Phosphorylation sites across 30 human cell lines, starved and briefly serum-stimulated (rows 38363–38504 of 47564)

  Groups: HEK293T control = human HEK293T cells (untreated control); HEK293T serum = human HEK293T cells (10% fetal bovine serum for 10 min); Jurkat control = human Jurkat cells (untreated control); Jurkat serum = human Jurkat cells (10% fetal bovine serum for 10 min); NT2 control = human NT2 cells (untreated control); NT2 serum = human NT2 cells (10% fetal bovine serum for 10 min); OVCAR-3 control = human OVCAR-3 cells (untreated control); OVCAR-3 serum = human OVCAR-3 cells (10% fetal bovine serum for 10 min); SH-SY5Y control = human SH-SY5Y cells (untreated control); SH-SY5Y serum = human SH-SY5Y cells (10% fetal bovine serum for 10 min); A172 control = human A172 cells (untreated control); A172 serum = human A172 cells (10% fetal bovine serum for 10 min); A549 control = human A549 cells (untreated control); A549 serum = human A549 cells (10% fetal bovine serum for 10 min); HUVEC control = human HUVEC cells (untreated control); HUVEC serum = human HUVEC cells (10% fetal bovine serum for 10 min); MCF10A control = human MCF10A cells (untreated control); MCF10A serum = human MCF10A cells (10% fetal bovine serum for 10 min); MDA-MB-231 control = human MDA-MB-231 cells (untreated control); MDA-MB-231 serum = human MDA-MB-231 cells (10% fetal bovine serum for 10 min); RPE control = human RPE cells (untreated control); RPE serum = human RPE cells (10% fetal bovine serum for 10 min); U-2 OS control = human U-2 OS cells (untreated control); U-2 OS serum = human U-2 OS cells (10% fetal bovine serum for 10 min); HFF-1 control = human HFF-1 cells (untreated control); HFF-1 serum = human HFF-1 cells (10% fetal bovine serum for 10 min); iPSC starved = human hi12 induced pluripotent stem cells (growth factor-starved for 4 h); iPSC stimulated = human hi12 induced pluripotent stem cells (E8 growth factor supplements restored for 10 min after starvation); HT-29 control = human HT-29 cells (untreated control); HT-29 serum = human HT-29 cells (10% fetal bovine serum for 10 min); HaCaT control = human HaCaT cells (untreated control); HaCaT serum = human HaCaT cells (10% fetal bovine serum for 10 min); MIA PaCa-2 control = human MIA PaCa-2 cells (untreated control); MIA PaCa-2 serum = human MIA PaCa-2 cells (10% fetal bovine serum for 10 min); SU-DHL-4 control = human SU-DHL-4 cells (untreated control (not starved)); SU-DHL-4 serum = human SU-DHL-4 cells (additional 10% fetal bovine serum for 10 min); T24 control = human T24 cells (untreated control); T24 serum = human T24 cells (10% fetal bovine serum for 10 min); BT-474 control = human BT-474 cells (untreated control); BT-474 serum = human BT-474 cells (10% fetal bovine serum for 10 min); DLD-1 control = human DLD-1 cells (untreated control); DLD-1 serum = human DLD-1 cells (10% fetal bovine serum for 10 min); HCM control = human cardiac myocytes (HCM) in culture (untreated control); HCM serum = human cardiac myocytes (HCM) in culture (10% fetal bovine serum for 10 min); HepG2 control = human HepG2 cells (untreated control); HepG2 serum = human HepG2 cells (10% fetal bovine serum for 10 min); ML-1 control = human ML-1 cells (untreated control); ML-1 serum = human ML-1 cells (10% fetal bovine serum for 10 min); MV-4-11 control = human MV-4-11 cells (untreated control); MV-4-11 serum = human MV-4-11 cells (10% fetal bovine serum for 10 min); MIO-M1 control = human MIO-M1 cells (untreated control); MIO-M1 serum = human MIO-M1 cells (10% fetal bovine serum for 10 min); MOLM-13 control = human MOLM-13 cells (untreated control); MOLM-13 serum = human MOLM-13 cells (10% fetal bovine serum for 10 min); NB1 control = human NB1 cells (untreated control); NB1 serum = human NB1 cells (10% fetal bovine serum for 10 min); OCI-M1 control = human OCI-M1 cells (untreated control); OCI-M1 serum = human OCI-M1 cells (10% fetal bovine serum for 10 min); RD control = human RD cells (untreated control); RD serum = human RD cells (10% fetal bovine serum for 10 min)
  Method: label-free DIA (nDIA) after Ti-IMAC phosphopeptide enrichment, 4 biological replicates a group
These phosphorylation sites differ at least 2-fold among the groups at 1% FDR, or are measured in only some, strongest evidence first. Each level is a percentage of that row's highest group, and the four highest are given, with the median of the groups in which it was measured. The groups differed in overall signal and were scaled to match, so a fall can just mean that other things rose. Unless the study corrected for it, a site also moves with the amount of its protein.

gene_name	residue	protein_id	protein	levels
FAM149B1	S37	Q96BN6	Primary cilium assembly protein FAM149B1	HEK293T control (100), OVCAR-3 serum (73), RPE control (60), OVCAR-3 control (45), median of 8 (24)
MIER1	T448	Q8N108	Mesoderm induction early response protein 1	HEK293T serum (100), U-2 OS serum (93), iPSC stimulated (77), U-2 OS control (74), median of 22 (46)
MBD1	Y318	Q9UIS9	Methyl-CpG-binding domain protein 1	DLD-1 serum (100), DLD-1 control (93), RPE control (46), MV-4-11 control (37), median of 8 (34)
CMIP	S517	Q8IY22	C-Maf-inducing protein	HT-29 serum (100), HT-29 control (96), HCM serum (55), HCM control (53), median of 6 (53)
ARHGEF18	S585	Q6ZSZ5	Rho guanine nucleotide exchange factor 18	MV-4-11 control (100), MV-4-11 serum (63), MOLM-13 control (5), MOLM-13 serum (4)
STXBP5	S688	Q5T5C0	Syntaxin-binding protein 5	OCI-M1 control (100), OCI-M1 serum (76), HFF-1 control (20), HFF-1 serum (12), median of 6 (12)
BNIPL	S88	Q7Z465	Bcl-2/adenovirus E1B 19 kDa-interacting protein 2-like protein	HaCaT serum (100), HaCaT control (71), iPSC starved (8), iPSC stimulated (5)
IRAG1	S512	Q9Y6F6	Inositol 1,4,5-triphosphate receptor associated 1	HFF-1 control (100), HFF-1 serum (73), HCM control (14), HCM serum (10)
SMARCA2	T723	P51531	SWI/SNF-related matrix-associated actin-dependent regulator of chromatin subfamily A member 2	MOLM-13 serum (100), MOLM-13 control (96), SU-DHL-4 control (53), SU-DHL-4 serum (23), median of 6 (23)
NCKAP5	S1277	O14513	Nck-associated protein 5	HFF-1 serum (100), OVCAR-3 serum (91), T24 control (89), T24 serum (80), median of 12 (43)
NAA35	S187	Q5VZE5	N-alpha-acetyltransferase 35, NatC auxiliary subunit	BT-474 serum (100), BT-474 control (96), HEK293T control (73), NT2 control (65), median of 16 (39)
UBE4B	T319	O95155	Ubiquitin conjugation factor E4 B	U-2 OS serum (100), U-2 OS control (4)
RAD50	S471	Q92878	DNA repair protein RAD50	U-2 OS control (100), U-2 OS serum (78), SU-DHL-4 serum (56), SU-DHL-4 control (27), median of 14 (11)
NPHP3	S44	Q7Z494	Nephrocystin-3	SH-SY5Y serum (100), A172 control (91), A172 serum (76), SH-SY5Y control (67), median of 18 (39)
P2RX7	T449	Q99572	P2X purinoceptor 7	MOLM-13 control (100), MOLM-13 serum (97), MIO-M1 control (47), OCI-M1 control (31), median of 12 (24)
NIPAL4	S365	Q0D2K0	Magnesium transporter NIPA4	MCF10A control (100), MCF10A serum (73), ML-1 control (15), ML-1 serum (11), median of 6 (11)
MED1	S1439	Q15648	Mediator of RNA polymerase II transcription subunit 1	BT-474 serum (100), BT-474 control (2)
ANKLE2	Y918	Q86XL3	Ankyrin repeat and LEM domain-containing protein 2	HaCaT control (100), NT2 control (42), T24 control (33), OVCAR-3 serum (30), median of 14 (17)
CARD6	S985	Q9BX69	Caspase recruitment domain-containing protein 6	MOLM-13 control (100), MOLM-13 serum (43), T24 serum (25), OCI-M1 serum (16), median of 6 (16)
MYO1C	T1034	O00159	Unconventional myosin-Ic	HepG2 control (100), HT-29 control (76), HepG2 serum (72), HT-29 serum (37), median of 8 (36)
ZNF398	S284	Q8TD17	Zinc finger protein 398	iPSC starved (100), iPSC stimulated (89), BT-474 serum (69), BT-474 control (48), median of 10 (23)
TACC2	T2246	O95359	Transforming acidic coiled-coil-containing protein 2	NB1 serum (100), HaCaT serum (91), NB1 control (79), MCF10A serum (56), median of 14 (13)
ACSL5	T534	Q9ULC5	Long-chain-fatty-acid--CoA ligase 5	MOLM-13 serum (100), SU-DHL-4 control (47), MOLM-13 control (28), HepG2 serum (14), median of 6 (14)
TIMM44	S180	O43615	Mitochondrial import inner membrane translocase subunit TIM44	U-2 OS serum (100), NT2 control (98), MIO-M1 control (94), OCI-M1 serum (89), median of 18 (54)
PBRM1	S987	Q86U86	Protein polybromo-1	SU-DHL-4 serum (100), SU-DHL-4 control (68), Jurkat control (47), T24 serum (23), median of 10 (13)
JPH2	S521	Q9BR39	Junctophilin-2	MIO-M1 control (100), MIO-M1 serum (2)
FAM83E	S22	Q2M2I3	Protein FAM83E	BT-474 serum (100), BT-474 control (87), HT-29 serum (11), HT-29 control (5)
CPSF7	Y72	Q8N684	Cleavage and polyadenylation specificity factor subunit 7	HEK293T control (100), HEK293T serum (65), SU-DHL-4 serum (54), iPSC stimulated (50), median of 10 (27)
EPS8	S662	Q12929	Epidermal growth factor receptor kinase substrate 8	HT-29 serum (100), T24 serum (80), HaCaT control (50), HaCaT serum (37), median of 6 (37)
ITPRID2	S704	P28290	Protein ITPRID2	HUVEC control (100), HCM control (96), HT-29 control (90), RD control (88), median of 16 (39)
SNIP1	S153	Q8TAD8	Smad nuclear-interacting protein 1	NT2 serum (100), SH-SY5Y serum (94), SU-DHL-4 control (63), HaCaT control (45), median of 18 (21)
UTP18	T221	Q9Y5J1	U3 small nucleolar RNA-associated protein 18 homolog	MV-4-11 control (100), MOLM-13 control (71), MOLM-13 serum (51), HaCaT serum (47), median of 10 (30)
SMTN	S500	P53814	Smoothelin	T24 control (100), U-2 OS control (34), MDA-MB-231 serum (33), OVCAR-3 serum (30), median of 10 (25)
SRP72	S610	O76094	Signal recognition particle subunit SRP72	MCF10A control (100), MCF10A serum (92), HCM serum (69), HCM control (7)
PWWP2A	S119	Q96N64	PWWP domain-containing protein 2A	T24 serum (100), iPSC stimulated (83), Jurkat serum (79), Jurkat control (71), median of 22 (28)
DST	S2545	Q03001	Dystonin	T24 control (100), HFF-1 control (97), T24 serum (84), HFF-1 serum (4)
RIF1	T1372	Q5UIP0	Telomere-associated protein RIF1	iPSC stimulated (100), HEK293T serum (69), iPSC starved (27), Jurkat serum (24), median of 8 (16)
PTPN12	S670	Q05209	Tyrosine-protein phosphatase non-receptor type 12	HT-29 serum (100), HT-29 control (1)
SIPA1L1	S1464	O43166	Signal-induced proliferation-associated 1-like protein 1	MCF10A control (100), DLD-1 control (51), MCF10A serum (47), DLD-1 serum (2)
IRF2BP2	S290	Q7Z5L9	Interferon regulatory factor 2-binding protein 2	MV-4-11 control (100), MV-4-11 serum (91), MOLM-13 control (35), MOLM-13 serum (28), median of 6 (28)
BICRAL	S674	Q6AI39	BRD4-interacting chromatin-remodeling complex-associated protein-like	iPSC stimulated (100), HCM serum (45), MIO-M1 control (33), DLD-1 serum (31), median of 18 (17)
BCR	T1049	P11274	Breakpoint cluster region protein	HUVEC control (100), MIA PaCa-2 control (94), HUVEC serum (40), HEK293T control (21), median of 6 (21)
EFNB2	T111	P52799	Ephrin-B2	U-2 OS serum (100), U-2 OS control (100), A172 control (49), A172 serum (42), median of 10 (21)
BCL7B	S200	Q9BQE9	B-cell CLL/lymphoma 7 protein family member B	RD control (100), RD serum (97), BT-474 control (11), BT-474 serum (6)
CKAP5	S1974	Q14008	Cytoskeleton-associated protein 5	Jurkat control (100), Jurkat serum (67), OCI-M1 control (6), OCI-M1 serum (3)
CHD1	S1511	O14646	Chromodomain-helicase-DNA-binding protein 1	Jurkat serum (100), Jurkat control (78), OCI-M1 serum (68), OCI-M1 control (60), median of 10 (38)
ANKRD12	S1573	Q6UB98	Ankyrin repeat domain-containing protein 12	U-2 OS serum (100), BT-474 serum (83), Jurkat serum (75), BT-474 control (51), median of 12 (43)
FAM83B	S443	Q5T0W9	Protein FAM83B	HaCaT control (100), MCF10A serum (93), MCF10A control (93), HaCaT serum (64), median of 10 (50)
ADGRL1	Y1385	O94910	Adhesion G protein-coupled receptor L1	NB1 serum (100), ML-1 serum (39), ML-1 control (22), NB1 control (2)
KSR1	S902	Q8IVT5	Kinase suppressor of Ras 1	DLD-1 serum (100), DLD-1 control (87), MOLM-13 control (12), MOLM-13 serum (4)
ORC2	Y294	Q13416	Origin recognition complex subunit 2	T24 control (100), T24 serum (2)
ERCC6L	Y1244	Q2NKX8	DNA excision repair protein ERCC-6-like	HEK293T serum (100), iPSC stimulated (83), MDA-MB-231 control (80), HEK293T control (75), median of 8 (70)
CHUK	T23	O15111	Inhibitor of nuclear factor kappa-B kinase subunit alpha	HEK293T control (100), HEK293T serum (63), BT-474 control (47), BT-474 serum (33), median of 12 (17)
DAB2	S208	P98082	Disabled homolog 2	HFF-1 control (100), HUVEC control (92), HFF-1 serum (89), HUVEC serum (68), median of 10 (30)
LSG1	S281	Q9H089	Large subunit GTPase 1 homolog	iPSC stimulated (100), Jurkat control (80), Jurkat serum (78), DLD-1 serum (64), median of 10 (55)
GYS1	S653	P13807	Glycogen [starch] synthase, muscle	Jurkat control (100), SU-DHL-4 serum (68), SU-DHL-4 control (22), MIA PaCa-2 control (11), median of 6 (11)
FLG	S1446	P20930	Filaggrin	OVCAR-3 serum (100), OVCAR-3 control (2)
STXBP2	T94	Q15833	Syntaxin-binding protein 2	DLD-1 control (100), DLD-1 serum (87), MOLM-13 serum (43), MOLM-13 control (43), median of 10 (17)
PRPF19	S18	Q9UMS4	Pre-mRNA-processing factor 19	Jurkat serum (100), Jurkat control (94), MV-4-11 serum (40), MV-4-11 control (22), median of 6 (22)
TPBGL	T376	P0DKB5	Trophoblast glycoprotein-like	RD serum (100), RD control (3)
TRAP1	S393	Q12931	Heat shock protein 75 kDa, mitochondrial	Jurkat control (100), Jurkat serum (53), A549 serum (31), MDA-MB-231 control (28), median of 8 (18)
COBL	T265	O75128	Protein cordon-bleu	BT-474 control (100), RD control (78), BT-474 serum (66), RD serum (48), median of 10 (29)
ZC3H6	S1100	P61129	Zinc finger CCCH domain-containing protein 6	SH-SY5Y control (100), SH-SY5Y serum (30), MIO-M1 control (19), SU-DHL-4 serum (18), median of 10 (16)
YTHDF3	S23	Q7Z739	YTH domain-containing family protein 3	T24 control (100), ML-1 serum (98), ML-1 control (92), OVCAR-3 control (85), median of 18 (37)
TESK1	S437	Q15569	Dual specificity testis-specific protein kinase 1	A172 control (100), MIO-M1 serum (94), T24 control (77), SU-DHL-4 serum (56), median of 18 (24)
ARFGEF3	S471	Q5TH69	Brefeldin A-inhibited guanine nucleotide-exchange protein 3	iPSC stimulated (100), U-2 OS serum (67), iPSC starved (44), RD serum (31), median of 8 (19)
NRIP1	S542	P48552	Nuclear receptor-interacting protein 1	HepG2 control (100), HepG2 serum (77), A549 serum (26), A549 control (4)
VIPAS39	S90	Q9H9C1	Spermatogenesis-defective protein 39 homolog	OCI-M1 serum (100), NB1 serum (63), RD control (59), DLD-1 control (53), median of 10 (47)
GOT1	S93	P17174	Aspartate aminotransferase, cytoplasmic	HepG2 serum (100), OCI-M1 serum (99), HaCaT control (90), U-2 OS control (88), median of 16 (56)
TANK	S380	Q92844	TRAF family member-associated NF-kappa-B activator	ML-1 serum (100), HT-29 control (39), HepG2 control (32), OVCAR-3 serum (25), median of 14 (16)
ZNF195	S394	O14628	Zinc finger protein 195	iPSC starved (100), iPSC stimulated (76), SH-SY5Y serum (45), NT2 control (38), median of 10 (29)
ZNF326	T177	Q5BKZ1	DBIRD complex subunit ZNF326	MIA PaCa-2 serum (100), MCF10A control (50), MCF10A serum (35), A549 serum (28), median of 6 (28)
TBK1	S511	Q9UHD2	Serine/threonine-protein kinase TBK1	SU-DHL-4 serum (100), RD serum (20), RD control (9), SU-DHL-4 control (4)
CCSER1	S649	Q9C0I3	Serine-rich coiled-coil domain-containing protein 1	BT-474 control (100), HaCaT control (66), BT-474 serum (50), HaCaT serum (13)
RCSD1	S126	Q6JBY9	CapZ-interacting protein	ML-1 control (100), NT2 serum (20), NT2 control (7), ML-1 serum (6)
CALCOCO2	Y358	Q13137	Calcium-binding and coiled-coil domain-containing protein 2	RPE serum (100), MIA PaCa-2 serum (71), MIA PaCa-2 control (54), BT-474 control (28), median of 8 (26)
CASKIN2	Y826	Q8WXE0	Caskin-2	HUVEC control (100), HFF-1 serum (89), HaCaT serum (54), iPSC starved (44), median of 20 (14)
PTPN14	S660	Q15678	Tyrosine-protein phosphatase non-receptor type 14	MIO-M1 serum (100), NT2 serum (97), NT2 control (61), MIO-M1 control (22), median of 12 (17)
CHD3	S90	Q12873	Chromodomain-helicase-DNA-binding protein 3	SU-DHL-4 control (100), SU-DHL-4 serum (78), HaCaT serum (52), T24 serum (39), median of 10 (25)
ZBTB20	T690	Q9HC78	Zinc finger and BTB domain-containing protein 20	ML-1 serum (100), ML-1 control (50), RPE serum (47), RPE control (4)
ECH1	S268	Q13011	Delta(3,5)-Delta(2,4)-dienoyl-CoA isomerase, mitochondrial	HT-29 serum (100), HT-29 control (64), RD serum (37), RD control (35), median of 12 (19)
DAPK1	T741	P53355	Death-associated protein kinase 1	RPE control (100), RD control (60), A172 control (45), HT-29 control (24), median of 8 (22)
TGM1	S24	P22735	Protein-glutamine gamma-glutamyltransferase K	MCF10A serum (100), MCF10A control (97), HaCaT control (18), HaCaT serum (16)
BRCA1	T1242	P38398	Breast cancer type 1 susceptibility protein	A549 serum (100), A549 control (3)
DDX19A	Y88	Q9NUU7	ATP-dependent RNA helicase DDX19A	Jurkat control (100), Jurkat serum (60), OVCAR-3 serum (36), MV-4-11 control (15), median of 8 (15)
SH2B1	S279	Q9NRF2	SH2B adapter protein 1	HUVEC serum (100), T24 serum (89), T24 control (84), HUVEC control (79), median of 6 (79)
TNRC18	T1880	O15417	Trinucleotide repeat-containing gene 18 protein	NB1 control (100), HCM control (85), A549 serum (82), SH-SY5Y serum (43), median of 12 (28)
SLC31A2	S77	O15432	Protein SLC31A2	RD serum (100), RD control (88), ML-1 serum (45), HepG2 control (32), median of 10 (25)
PRKDC	T3136	P78527	DNA-dependent protein kinase catalytic subunit	MOLM-13 serum (100), MOLM-13 control (4)
SLK	T193	Q9H2G2	STE20-like serine/threonine-protein kinase	MV-4-11 serum (100), MV-4-11 control (78), Jurkat serum (22), Jurkat control (9)
CACNG8	S290	Q8WXS5	Voltage-dependent calcium channel gamma-8 subunit	NB1 control (100), NB1 serum (69), HCM control (43), HCM serum (25), median of 6 (25)
MAVS	S246	Q7Z434	Mitochondrial antiviral-signaling protein	HCM control (100), HCM serum (58), ML-1 control (32), MIO-M1 control (29), median of 6 (29)
PTPN13	S915	Q12923	Tyrosine-protein phosphatase non-receptor type 13	ML-1 serum (100), ML-1 control (4)
FOXO3	S553	O43524	Forkhead box protein O3	HCM serum (100), NB1 control (47), NB1 serum (8), HCM control (5)
PRKD1	T746	Q15139	Serine/threonine-protein kinase D1	NB1 serum (100), A172 serum (68), NB1 control (6), A172 control (5)
UIMC1	S101	Q96RL1	BRCA1-A complex subunit RAP80	SU-DHL-4 serum (100), Jurkat control (46), SU-DHL-4 control (32), OVCAR-3 serum (11), median of 8 (9)
ZMYND8	T563	Q9ULU4	MYND-type zinc finger-containing chromatin reader ZMYND8	iPSC starved (100), iPSC stimulated (96), U-2 OS control (28), U-2 OS serum (12), median of 6 (12)
TRAFD1	S209	O14545	TRAF-type zinc finger domain-containing protein 1	BT-474 control (100), BT-474 serum (2)
GPRIN1	S762	Q7Z2K8	G protein-regulated inducer of neurite outgrowth 1	NB1 control (100), NB1 serum (77), MIA PaCa-2 control (48), MIA PaCa-2 serum (31), median of 8 (10)
TCF7L1	S488	Q9HCS4	Transcription factor 7-like 1	iPSC starved (100), iPSC stimulated (91), NT2 control (21), RD control (21), median of 8 (19)
NEK4	T702	P51957	Serine/threonine-protein kinase Nek4	SH-SY5Y serum (100), HEK293T control (100), SH-SY5Y control (97), HEK293T serum (20), median of 6 (20)
PTPRA	S211	P18433	Receptor-type tyrosine-protein phosphatase alpha	Jurkat serum (100), Jurkat control (95), A549 serum (17), BT-474 control (14), median of 6 (14)
CLASP1	T1099	Q7Z460	CLIP-associating protein 1	RD control (100), RD serum (71), iPSC starved (29), iPSC stimulated (5)
FBRSL1	T1004	Q9HCM7	Fibrosin-1-like protein	HUVEC control (100), MIA PaCa-2 serum (59), MIA PaCa-2 control (59), U-2 OS control (15), median of 6 (15)
PSMB8	S93	P28062	Proteasome subunit beta type-8	SU-DHL-4 control (100), SU-DHL-4 serum (77), T24 control (36), OCI-M1 control (17), median of 10 (15)
MTNAP1	S406	Q9BSJ5	Mitochondrial nucleoid-associated protein 1	HepG2 serum (100), HepG2 control (64), OCI-M1 control (23), OCI-M1 serum (11), median of 6 (11)
P2RX7	S390	Q99572	P2X purinoceptor 7	MIO-M1 serum (100), MIO-M1 control (32), MOLM-13 serum (23), MV-4-11 control (21), median of 8 (21)
PCLO	S4670	Q9Y6V0	Protein piccolo	NB1 control (100), NB1 serum (53), ML-1 control (7), ML-1 serum (5)
RIMS1	S391	Q86UR5	Regulating synaptic membrane exocytosis protein 1	T24 serum (100), T24 control (78), OVCAR-3 control (58), OVCAR-3 serum (42), median of 8 (20)
IL1A	S113	P01583	Interleukin-1 alpha	MCF10A serum (100), MCF10A control (72), T24 serum (19), T24 control (2)
PSMB2	S23	P49721	Proteasome subunit beta type-2	NB1 control (100), RD control (68), RD serum (63), MCF10A serum (61), median of 12 (44)
PDXDC1	S537	Q6P996	Pyridoxal-dependent decarboxylase domain-containing protein 1	OCI-M1 serum (100), OCI-M1 control (82), MOLM-13 control (5), MOLM-13 serum (4)
PSMG3	T4	Q9BT73	Proteasome assembly chaperone 3	A172 control (100), MIO-M1 serum (97), A172 serum (91), MIO-M1 control (82), median of 8 (48)
SAPCD2	S179	Q86UD0	Suppressor APC domain-containing protein 2	OVCAR-3 serum (100), OVCAR-3 control (70), RD control (42), RD serum (34), median of 6 (34)
EXO1	S454	Q9UQ84	Exonuclease 1	HEK293T serum (100), HEK293T control (70), SH-SY5Y control (39), DLD-1 serum (11), median of 6 (11)
PEX39	S6	Q5I0X4	Peroxisomal biogenesis factor 39	HEK293T serum (100), DLD-1 control (86), MV-4-11 control (81), MV-4-11 serum (69), median of 10 (62)
NPAT	S1296	Q14207	Protein NPAT	SU-DHL-4 serum (100), SU-DHL-4 control (65), T24 serum (56), MIA PaCa-2 serum (51), median of 10 (41)
SFSWAP	S900	Q12872	Splicing factor, suppressor of white-apricot homolog	Jurkat control (100), OCI-M1 control (59), OCI-M1 serum (58), RD serum (40), median of 10 (24)
DOCK7	Y876	Q96N67	Dedicator of cytokinesis protein 7	T24 serum (100), HepG2 serum (72), MIA PaCa-2 serum (47), NT2 control (20), median of 10 (10)
UBE4B	S23	O95155	Ubiquitin conjugation factor E4 B	U-2 OS control (100), NT2 serum (45), ML-1 control (38), MDA-MB-231 control (36), median of 18 (14)
ZNF646	S1035	O15015	Zinc finger protein 646	MV-4-11 control (100), MV-4-11 serum (69), NT2 serum (49), HaCaT serum (45), median of 14 (27)
PHF20	S878	Q9BVI0	PHD finger protein 20	NT2 serum (100), DLD-1 serum (75), MV-4-11 serum (34), MV-4-11 control (26), median of 14 (7)
TNS4	S571	Q8IZW8	Tensin-4	HaCaT control (100), HaCaT serum (99), HT-29 serum (67), HT-29 control (57), median of 6 (57)
PHGDH	S287	O43175	D-3-phosphoglycerate dehydrogenase	NT2 serum (100), NT2 control (78), iPSC starved (56), HepG2 serum (46), median of 12 (33)
CDC45	T262	O75419	Cell division control protein 45 homolog	HEK293T serum (100), U-2 OS serum (78), SH-SY5Y serum (62), U-2 OS control (45), median of 8 (39)
APLF	S116	Q8IW19	Aprataxin and PNK-like factor	MDA-MB-231 serum (100), MDA-MB-231 control (75), MCF10A control (60), MCF10A serum (45), median of 8 (19)
OPN3	S353	Q9H1Y3	Opsin-3	MV-4-11 control (100), MV-4-11 serum (94), RPE serum (73), NT2 control (33), median of 8 (31)
KDM3B	S560	Q7LBC6	Lysine-specific demethylase 3B	MV-4-11 serum (100), MOLM-13 control (75), MV-4-11 control (73), HT-29 control (58), median of 12 (34)
APC	S299	P25054	Adenomatous polyposis coli protein	OVCAR-3 serum (100), U-2 OS serum (81), RD serum (65), U-2 OS control (57), median of 16 (27)
MARF1	S768	Q9Y4F3	Meiosis regulator and mRNA stability factor 1	MOLM-13 control (100), RD serum (86), MOLM-13 serum (84), NB1 control (77), median of 30 (29)
IRS1	S1000	P35568	Insulin receptor substrate 1	HFF-1 serum (100), HCM serum (99), MIO-M1 serum (14), HFF-1 control (7), median of 6 (7)
ARFGAP3	S500	Q9NP61	ADP-ribosylation factor GTPase-activating protein 3	HFF-1 serum (100), HFF-1 control (16), ML-1 serum (7), ML-1 control (5)
GCLM	T17	P48507	Glutamate--cysteine ligase regulatory subunit	ML-1 serum (100), MIO-M1 serum (76), HCM serum (73), HFF-1 serum (57), median of 8 (45)
TACC2	S758	O95359	Transforming acidic coiled-coil-containing protein 2	OVCAR-3 serum (100), OVCAR-3 control (89), HaCaT control (30), DLD-1 control (20), median of 6 (20)
ATP8B2	Y1148	P98198	Phospholipid-transporting ATPase ID	HFF-1 serum (100), HFF-1 control (90), ML-1 serum (9), RD serum (7), median of 6 (7)
CDC42EP2	S26	O14613	Cdc42 effector protein 2	HFF-1 serum (100), HCM serum (35), HCM control (30), HFF-1 control (4), median of 6 (4)
PTPRJ	Y1311	Q12913	Receptor-type tyrosine-protein phosphatase eta	A549 control (100), A549 serum (85), SU-DHL-4 serum (79), SU-DHL-4 control (55), median of 8 (33)
HIVEP3	S545	Q5T1R4	Transcription factor HIVEP3	HUVEC control (100), BT-474 serum (97), HUVEC serum (64), T24 control (40), median of 6 (40)
AKR1C3	S221	P42330	Aldo-keto reductase family 1 member C3	A549 control (100), A549 serum (85), HepG2 control (11), HepG2 serum (5)
PARPBP	S332	Q9NWS1	PCNA-interacting partner	iPSC stimulated (100), iPSC starved (86), MIA PaCa-2 control (7), MIA PaCa-2 serum (5)
LMO7	T858	Q8WWI1	LIM domain only protein 7	HFF-1 serum (100), HCM serum (43), MIO-M1 serum (38), RPE serum (23), median of 10 (17)
DEPDC5	S494	O75140	GATOR1 complex protein DEPDC5	ML-1 serum (100), U-2 OS serum (28), U-2 OS control (8), ML-1 control (4)